**Polar metabolites (negative-mode LC-MS) in mouse tumor interstitial fluid from lung and pancreatic tumors, and plasma**

Interstitial fluid was spun out of freshly dissected mouse tumors, and plasma was drawn by cardiac puncture. Absolute metabolite concentrations were then determined by LC-MS with external and isotope-labelled internal standards. The tumors were subcutaneous Kras/p53 lung adenocarcinomas, either Keap1 wild-type (KP) or Keap1-mutant (KPK, with constitutive NRF2 activity), and pancreatic ductal adenocarcinomas growing in the pancreas or under the skin. The plasma came from mice bearing pancreatic tumors.

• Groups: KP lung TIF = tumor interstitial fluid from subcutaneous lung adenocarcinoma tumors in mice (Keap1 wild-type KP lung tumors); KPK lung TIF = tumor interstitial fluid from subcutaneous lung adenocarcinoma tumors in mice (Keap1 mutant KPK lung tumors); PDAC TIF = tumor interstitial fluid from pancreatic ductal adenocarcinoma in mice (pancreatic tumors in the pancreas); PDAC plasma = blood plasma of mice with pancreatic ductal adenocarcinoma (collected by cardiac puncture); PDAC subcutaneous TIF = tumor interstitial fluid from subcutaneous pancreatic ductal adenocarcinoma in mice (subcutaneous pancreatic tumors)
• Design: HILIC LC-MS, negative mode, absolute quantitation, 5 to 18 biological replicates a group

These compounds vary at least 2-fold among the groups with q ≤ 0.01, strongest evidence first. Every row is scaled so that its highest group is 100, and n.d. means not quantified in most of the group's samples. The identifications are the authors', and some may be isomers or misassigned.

| metabolite | KP lung TIF | KPK lung TIF | PDAC TIF | PDAC plasma | PDAC subcutaneous TIF |
| --- | --- | --- | --- | --- | --- |
| Phosphoethanolamine | 100 | 64 | 51 | 3 | 21 |
| Glutamic acid | 100 | 66 | 71 | 5 | 70 |
| UDP-N-acetylglucosamine | 99 | 100 | 58 | 2 | 23 |
| Glucose 6-phosphate | 70 | 33 | 100 | 4 | 93 |
| Hexose phosphate | 80 | 33 | 100 | 4 | 88 |
| Thymidine | 2 | 2 | 11 | 38 | 100 |
| 3-Phosphoglyceric acid | 100 | 85 | 64 | 3 | 37 |
| Ribose 5-phosphate | 100 | 40 | 51 | 5 | 32 |
| Uracil | 100 | 47 | 86 | 7 | 70 |
| UDP-glucose | 100 | 96 | 34 | 4 | 12 |
| Sorbitol | 100 | 78 | 36 | 6 | 22 |
| 5'-Methylthioadenosine | 100 | 46 | 33 | 9 | 15 |
| Aspartic acid | 71 | 49 | 100 | 10 | 72 |
| 3-Methyl-2-oxovaleric acid | 100 | 91 | 12 | 30 | 38 |
| Malic acid | 100 | 70 | 65 | 17 | 69 |
| Thiamine | 88 | 43 | 55 | 17 | 100 |
| AMP | 2 | 85 | 100 | 88 | 13 |
| Dihydroxyacetone phosphate | 55 | 25 | 58 | 13 | 100 |
| 2-Hydroxyglutaric acid | 100 | 71 | 30 | 25 | 86 |
| 2-Oxoglutaric acid | 100 | 59 | 22 | 52 | 49 |
| 3-Hydroxybutyric acid | 34 | 30 | 56 | 100 | 26 |
| Xanthine | 100 | 77 | 50 | 24 | 52 |
| Itaconic acid | 100 | 87 | 31 | 23 | 56 |
| 2-Hydroxybutyric acid | 28 | 30 | 97 | 20 | 100 |
| Argininosuccinic acid | 77 | 61 | 71 | 25 | 100 |
| Orotic acid | 97 | 100 | 35 | 37 | 28 |
| Pyruvic acid | 51 | 37 | 20 | 100 | 31 |
| Lactic acid | 100 | 90 | 36 | 55 | 55 |
| Glyceric acid | 87 | 61 | 100 | 43 | 88 |
| N6,N6,N6-Trimethyllysine | 100 | 95 | 48 | 43 | 83 |
| Glucose | 40 | 56 | 43 | 100 | 67 |
| 2-Ketoisovaleric acid | 100 | 86 | 45 | 61 | 57 |

Phosphorylated intermediates such as glucose 6-phosphate, 3-phosphoglycerate, ribose 5-phosphate and the UDP-sugars are far higher in interstitial fluid than in plasma, where they are only a few percent of their highest level, which may partly reflect release from cells during fluid isolation. Glucose is highest in plasma, whereas lactate is highest in lung tumor interstitial fluid; lactate in fluid from pancreatic tumors is not above the plasma level. Thymidine is markedly higher in fluid from subcutaneous pancreatic tumors than in any other group.